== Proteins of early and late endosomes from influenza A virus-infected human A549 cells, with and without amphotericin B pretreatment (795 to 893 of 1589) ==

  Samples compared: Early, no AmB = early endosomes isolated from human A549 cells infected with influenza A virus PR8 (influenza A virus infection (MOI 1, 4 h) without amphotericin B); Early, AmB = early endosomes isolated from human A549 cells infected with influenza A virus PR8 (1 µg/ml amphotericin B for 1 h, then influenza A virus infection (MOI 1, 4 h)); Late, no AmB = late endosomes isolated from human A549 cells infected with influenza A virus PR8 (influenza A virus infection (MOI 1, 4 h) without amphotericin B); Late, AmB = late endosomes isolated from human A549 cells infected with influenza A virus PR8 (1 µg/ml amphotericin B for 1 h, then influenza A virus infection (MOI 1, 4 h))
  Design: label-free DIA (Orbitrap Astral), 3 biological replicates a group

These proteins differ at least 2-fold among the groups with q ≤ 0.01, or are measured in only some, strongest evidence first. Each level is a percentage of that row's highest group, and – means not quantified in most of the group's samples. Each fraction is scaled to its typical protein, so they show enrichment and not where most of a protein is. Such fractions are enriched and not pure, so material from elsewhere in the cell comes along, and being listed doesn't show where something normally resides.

  HEXIM1 (Protein HEXIM1) [O94992] — Early, no AmB = 96, Early, AmB = 100, Late, no AmB = 45, Late, AmB = 42
  THSD4 (Thrombospondin type-1 domain-containing protein 4) [Q6ZMP0] — Early, no AmB = 98, Early, AmB = 100, Late, no AmB = 47, Late, AmB = 39
  NSMAF (Protein FAN) [Q92636] — Early, no AmB = 34, Early, AmB = 50, Late, no AmB = 88, Late, AmB = 100
  CHMP6 (Charged multivesicular body protein 6) [Q96FZ7] — Early, no AmB = 47, Early, AmB = 44, Late, no AmB = 99, Late, AmB = 100
  TRAF2 (TNF receptor-associated factor 2) [Q12933] — Early, no AmB = 43, Early, AmB = 49, Late, no AmB = 99, Late, AmB = 100
  SYT7 (Synaptotagmin-7) [O43581] — Early, no AmB = 35, Early, AmB = 37, Late, no AmB = 100, Late, AmB = 78
  B2R5J1 (Gamma-aminobutyric acid receptor-associated protein) — Early, no AmB = 18, Early, AmB = 23, Late, no AmB = 70, Late, AmB = 100
  ADAMTS9 (A disintegrin and metalloproteinase with thrombospondin motifs 9) [Q9P2N4] — Early, no AmB = 100, Early, AmB = 83, Late, no AmB = 68, Late, AmB = 19
  AGPS (Alkyldihydroxyacetonephosphate synthase, peroxisomal) [O00116] — Early, no AmB = 100, Early, AmB = 78, Late, no AmB = 49, Late, AmB = 37
  RAB1B (Ras-related protein Rab-1B) [Q9H0U4] — Early, no AmB = 46, Early, AmB = 36, Late, no AmB = 93, Late, AmB = 100
  CPD (Carboxypeptidase D) [O75976] — Early, no AmB = 47, Early, AmB = 45, Late, no AmB = 100, Late, AmB = 76
  NAXE (NAD(P)H-hydrate epimerase) [Q8NCW5] — Early, no AmB = 43, Early, AmB = 46, Late, no AmB = 96, Late, AmB = 100
  TMEM181 (Transmembrane protein 181) [Q9P2C4] — Early, no AmB = 45, Early, AmB = 41, Late, no AmB = 100, Late, AmB = 78
  TMEM165 (Putative divalent cation/proton antiporter TMEM165) [Q9HC07] — Early, no AmB = 100, Early, AmB = 86, Late, no AmB = 42, Late, AmB = 32
  CEMIP (Cell migration-inducing and hyaluronan-binding protein) [Q8WUJ3] — Early, no AmB = 79, Early, AmB = 100, Late, no AmB = 36, Late, AmB = 36
  RAB11FIP2 (Rab11 family-interacting protein 2) [Q7L804] — Early, no AmB = 100, Early, AmB = 97, Late, no AmB = 31, Late, AmB = 28
  A0A7S5EVT8 (IGH c1337_heavy_IGHV3-11_IGHD4-23_IGHJ4) — Early, no AmB = 42, Early, AmB = 21, Late, no AmB = 70, Late, AmB = 100
  VPS33A (Vacuolar protein sorting-associated protein 33A) [Q96AX1] — Early, no AmB = 48, Early, AmB = 41, Late, no AmB = 100, Late, AmB = 98
  ATP6AP1 (V-type proton ATPase subunit S1) [Q15904] — Early, no AmB = 43, Early, AmB = 34, Late, no AmB = 100, Late, AmB = 98
  LYAR (Cell growth-regulating nucleolar protein) [Q9NX58] — Early, no AmB = 100, Early, AmB = 64, Late, no AmB = 37, Late, AmB = 28
  MBLAC2 (Acyl-coenzyme A thioesterase MBLAC2) [Q68D91] — Early, no AmB = 48, Early, AmB = 41, Late, no AmB = 98, Late, AmB = 100
  ADD2 (Beta-adducin) [P35612] — Early, no AmB = 100, Early, AmB = 92, Late, no AmB = 41, Late, AmB = 50
  THSD1 (Thrombospondin type-1 domain-containing protein 1) [Q9NS62] — Early, no AmB = 100, Early, AmB = 82, Late, no AmB = 41, Late, AmB = 27
  VPS26B (Vacuolar protein sorting-associated protein 26B) [Q4G0F5] — Early, no AmB = 100, Early, AmB = 80, Late, no AmB = 47, Late, AmB = 38
  F2R (Proteinase-activated receptor 1) [P25116] — Early, no AmB = 26, Early, AmB = 34, Late, no AmB = 72, Late, AmB = 100
  SLC25A11 (Mitochondrial 2-oxoglutarate/malate carrier protein) [Q02978] — Early, no AmB = 44, Early, AmB = 42, Late, no AmB = 100, Late, AmB = 70
  EXOC3 (Exocyst complex component 3) [O60645] — Early, no AmB = 100, Early, AmB = 78, Late, no AmB = 44, Late, AmB = 44
  B4GALT5 (Beta-1,4-galactosyltransferase 5) [O43286] — Early, no AmB = 100, Early, AmB = 96, Late, no AmB = 57, Late, AmB = 34
  RUFY2 (RUN and FYVE domain-containing protein 2) [Q8WXA3] — Early, no AmB = 100, Early, AmB = 68, Late, no AmB = 51, Late, AmB = 39
  SZT2 (KICSTOR complex protein SZT2) [Q5T011] — Early, no AmB = 50, Early, AmB = 41, Late, no AmB = 100, Late, AmB = 69
  LRWD1 (Leucine-rich repeat and WD repeat-containing protein 1) [Q9UFC0] — Early, no AmB = 34, Early, AmB = 45, Late, no AmB = 100, Late, AmB = 95
  MAVS (Mitochondrial antiviral-signaling protein) [Q7Z434] — Early, no AmB = 100, Early, AmB = 90, Late, no AmB = 58, Late, AmB = 37
  TRAF3 (TNF receptor-associated factor 3) [Q13114] — Early, no AmB = 36, Early, AmB = 40, Late, no AmB = 67, Late, AmB = 100
  SERPING1 (Plasma protease C1 inhibitor) [P05155] — Early, no AmB = 25, Early, AmB = 33, Late, no AmB = 81, Late, AmB = 100
  ARHGEF17 (Rho guanine nucleotide exchange factor 17) [Q96PE2] — Early, no AmB = 94, Early, AmB = 100, Late, no AmB = 37, Late, AmB = 38
  SLC35A1 (CMP-sialic acid transporter) [P78382] — Early, no AmB = 52, Early, AmB = 40, Late, no AmB = 100, Late, AmB = 88
  ABCA2 (ATP-binding cassette sub-family A member 2) [Q9BZC7] — Early, no AmB = 100, Early, AmB = 92, Late, no AmB = 54, Late, AmB = 40
  RHEB (GTP-binding protein Rheb) [Q15382] — Early, no AmB = 41, Early, AmB = 52, Late, no AmB = 93, Late, AmB = 100
  EPN1 (Epsin-1) [Q9Y6I3] — Early, no AmB = 79, Early, AmB = 100, Late, no AmB = 34, Late, AmB = 49
  AGRN (Agrin) [O00468] — Early, no AmB = 86, Early, AmB = 100, Late, no AmB = 41, Late, AmB = 47
  TCOF1 (Treacle protein) [Q13428] — Early, no AmB = 99, Early, AmB = 100, Late, no AmB = 51, Late, AmB = 36
  SPG21 (Maspardin) [Q9NZD8] — Early, no AmB = 47, Early, AmB = 37, Late, no AmB = 100, Late, AmB = 94
  TMEM237 (Transmembrane protein 237) [Q96Q45] — Early, no AmB = 100, Early, AmB = 91, Late, no AmB = 47, Late, AmB = 43
  TXN (Thioredoxin) [P10599] — Early, no AmB = 38, Early, AmB = 42, Late, no AmB = 75, Late, AmB = 100
  IDI1 (Isopentenyl-diphosphate Delta-isomerase 1) [Q13907] — Early, no AmB = 37, Early, AmB = 66, Late, no AmB = 92, Late, AmB = 100
  FPGT (Fucose-1-phosphate guanylyltransferase) [O14772] — Early, no AmB = 20, Early, AmB = 37, Late, no AmB = 67, Late, AmB = 100
  MAGI1 (Membrane-associated guanylate kinase, WW and PDZ domain-containing protein 1) [Q96QZ7] — Early, no AmB = 100, Early, AmB = 95, Late, no AmB = 40, Late, AmB = 35
  ARPC5L (Actin-related protein 2/3 complex subunit 5-like protein) [Q9BPX5] — Early, no AmB = 100, Early, AmB = 95, Late, no AmB = 56, Late, AmB = 43
  SGSM3 (Small G protein signaling modulator 3) [Q96HU1] — Early, no AmB = –, Early, AmB = 26, Late, no AmB = 100, Late, AmB = 70
  LEO1 (RNA polymerase-associated protein LEO1) [Q8WVC0] — Early, no AmB = 100, Early, AmB = 85, Late, no AmB = 39, Late, AmB = 31
  CA3 (Carbonic anhydrase 3) [P07451] — Early, no AmB = 19, Early, AmB = 18, Late, no AmB = 100, Late, AmB = 53
  NAGPA (N-acetylglucosamine-1-phosphodiester alpha-N-acetylglucosaminidase) [Q9UK23] — Early, no AmB = 43, Early, AmB = 42, Late, no AmB = 100, Late, AmB = 67
  OSBPL9 (Oxysterol-binding protein-related protein 9) [Q96SU4] — Early, no AmB = 45, Early, AmB = 36, Late, no AmB = 100, Late, AmB = 66
  GRAMD1A (Protein Aster-A) [Q96CP6] — Early, no AmB = 100, Early, AmB = 68, Late, no AmB = 60, Late, AmB = 43
  SLC25A24 (Mitochondrial adenyl nucleotide antiporter SLC25A24) [Q6NUK1] — Early, no AmB = 36, Early, AmB = 40, Late, no AmB = 100, Late, AmB = 93
  RPL31 (Large ribosomal subunit protein eL31) [P62899] — Early, no AmB = 100, Early, AmB = 89, Late, no AmB = 45, Late, AmB = 38
  GDA (Guanine deaminase) [Q9Y2T3] — Early, no AmB = 34, Early, AmB = 34, Late, no AmB = 90, Late, AmB = 100
  FLNB (Filamin-B) [O75369] — Early, no AmB = 96, Early, AmB = 100, Late, no AmB = 47, Late, AmB = 54
  GDI1 (Rab GDP dissociation inhibitor alpha) [P31150] — Early, no AmB = 40, Early, AmB = 53, Late, no AmB = 71, Late, AmB = 100
  SYNGR1 (Synaptogyrin-1) [O43759] — Early, no AmB = 49, Early, AmB = 42, Late, no AmB = 100, Late, AmB = 70
  PLEKHA3 (Pleckstrin homology domain-containing family A member 3) [Q9HB20] — Early, no AmB = 33, Early, AmB = 36, Late, no AmB = 72, Late, AmB = 100
  S100A14 (Protein S100-A14) [Q9HCY8] — Early, no AmB = 34, Early, AmB = 37, Late, no AmB = 94, Late, AmB = 100
  DENND11 (DENN domain-containing protein 11) [A4D1U4] — Early, no AmB = 54, Early, AmB = 45, Late, no AmB = 100, Late, AmB = 98
  UXS1 (UDP-glucuronic acid decarboxylase 1) [Q8NBZ7] — Early, no AmB = 97, Early, AmB = 100, Late, no AmB = 35, Late, AmB = 35
  COG5 (Conserved oligomeric Golgi complex subunit 5) [Q9UP83] — Early, no AmB = 75, Early, AmB = 100, Late, no AmB = 42, Late, AmB = 48
  SIPA1L1 (Signal-induced proliferation-associated 1-like protein 1) [O43166] — Early, no AmB = 87, Early, AmB = 100, Late, no AmB = 44, Late, AmB = 39
  ITSN1 (Intersectin-1) [Q15811] — Early, no AmB = 98, Early, AmB = 100, Late, no AmB = 42, Late, AmB = 63
  GSTO1 (Glutathione S-transferase omega-1) [P78417] — Early, no AmB = 46, Early, AmB = 64, Late, no AmB = 73, Late, AmB = 100
  MGAT5B (Alpha-1,6-mannosylglycoprotein 6-beta-N-acetylglucosaminyltransferase B) [Q3V5L5] — Early, no AmB = 100, Early, AmB = 91, Late, no AmB = 48, Late, AmB = 37
  HFE (Hereditary hemochromatosis protein) [Q30201] — Early, no AmB = 100, Early, AmB = 94, Late, no AmB = 42, Late, AmB = 48
  C11orf98 (Uncharacterized protein C11orf98) [E9PRG8] — Early, no AmB = 100, Early, AmB = 86, Late, no AmB = 40, Late, AmB = 37
  TMED5 (Transmembrane emp24 domain-containing protein 5) [Q9Y3A6] — Early, no AmB = 100, Early, AmB = 69, Late, no AmB = 48, Late, AmB = 42
  PPP5C (Serine/threonine-protein phosphatase 5) [P53041] — Early, no AmB = 37, Early, AmB = 45, Late, no AmB = 74, Late, AmB = 100
  PAF1 (RNA polymerase II-associated factor 1 homolog) [Q8N7H5] — Early, no AmB = 100, Early, AmB = 73, Late, no AmB = 39, Late, AmB = 37
  ARCN1 (Coatomer subunit delta) [P48444] — Early, no AmB = 100, Early, AmB = 83, Late, no AmB = 44, Late, AmB = 55
  RO60 (RNA-binding protein RO60) [P10155] — Early, no AmB = 44, Early, AmB = 46, Late, no AmB = 83, Late, AmB = 100
  B3GNT9 (UDP-GlcNAc:betaGal beta-1,3-N-acetylglucosaminyltransferase 9) [Q6UX72] — Early, no AmB = 84, Early, AmB = 100, Late, no AmB = 49, Late, AmB = 31
  SLC30A4 (Probable proton-coupled zinc antiporter SLC30A4) [O14863] — Early, no AmB = 100, Early, AmB = 72, Late, no AmB = 37, Late, AmB = 24
  MACROH2A1 (Core histone macro-H2A.1) [O75367] — Early, no AmB = 38, Early, AmB = 37, Late, no AmB = 100, Late, AmB = 85
  POTEKP (Putative beta-actin-like protein 3) [Q9BYX7] — Early, no AmB = 100, Early, AmB = 80, Late, no AmB = 25, Late, AmB = 30
  TMEM132A (Transmembrane protein 132A) [Q24JP5] — Early, no AmB = 82, Early, AmB = 100, Late, no AmB = 42, Late, AmB = 49
  TBC1D24 (TBC1 domain family member 24) [Q9ULP9] — Early, no AmB = 100, Early, AmB = 82, Late, no AmB = 43, Late, AmB = 53
  CALCOCO1 (Calcium-binding and coiled-coil domain-containing protein 1) [Q9P1Z2] — Early, no AmB = 42, Early, AmB = 53, Late, no AmB = 86, Late, AmB = 100
  ST6GALNAC4 (Alpha-N-acetyl-neuraminyl-2,3-beta-galactosyl-1,3-N-acetyl-galactosaminide alpha-2,6-sialyltransferase) [Q9H4F1] — Early, no AmB = 100, Early, AmB = 95, Late, no AmB = 52, Late, AmB = 28
  PITPNB (Phosphatidylinositol transfer protein beta isoform) [P48739] — Early, no AmB = 40, Early, AmB = 48, Late, no AmB = 76, Late, AmB = 100
  LASP1 (LIM and SH3 domain protein 1) [Q14847] — Early, no AmB = 98, Early, AmB = 100, Late, no AmB = 46, Late, AmB = 54
  ATAD1 (Outer mitochondrial transmembrane helix translocase) [Q8NBU5] — Early, no AmB = 100, Early, AmB = 80, Late, no AmB = 48, Late, AmB = 37
  RB1CC1 (RB1-inducible coiled-coil protein 1) [Q8TDY2] — Early, no AmB = 48, Early, AmB = 58, Late, no AmB = 90, Late, AmB = 100
  ATP5MK (ATP synthase F(0) complex subunit k, mitochondrial) [Q96IX5] — Early, no AmB = 45, Early, AmB = 52, Late, no AmB = 100, Late, AmB = 98
  B4DL32 (cDNA FLJ59922, highly similar to Keratin, type II cytoskeletal 5) — Early, no AmB = 36, Early, AmB = 29, Late, no AmB = 100, Late, AmB = 74
  PAWR (PRKC apoptosis WT1 regulator protein) [Q96IZ0] — Early, no AmB = 100, Early, AmB = 90, Late, no AmB = 43, Late, AmB = 41
  TOMM5 (Mitochondrial import receptor subunit TOM5 homolog) [Q8N4H5] — Early, no AmB = 34, Early, AmB = 26, Late, no AmB = 100, Late, AmB = 93
  RAB29 (Ras-related protein Rab-7L1) [O14966] — Early, no AmB = 44, Early, AmB = 30, Late, no AmB = 71, Late, AmB = 100
  COBL (Protein cordon-bleu) [O75128] — Early, no AmB = 89, Early, AmB = 100, Late, no AmB = 31, Late, AmB = –
  VLDLR (Very low-density lipoprotein receptor) [P98155] — Early, no AmB = 100, Early, AmB = 88, Late, no AmB = 47, Late, AmB = 50
  EIF4B (Eukaryotic translation initiation factor 4B) [P23588] — Early, no AmB = 79, Early, AmB = 100, Late, no AmB = 43, Late, AmB = 58
  OSBP (Oxysterol-binding protein 1) [P22059] — Early, no AmB = 36, Early, AmB = 42, Late, no AmB = 73, Late, AmB = 100
  BACE1 (Beta-secretase 1) [P56817] — Early, no AmB = 44, Early, AmB = 41, Late, no AmB = 92, Late, AmB = 100
  PTTG1IP (Pituitary tumor-transforming gene 1 protein-interacting protein) [P53801] — Early, no AmB = 29, Early, AmB = 19, Late, no AmB = 100, Late, AmB = 93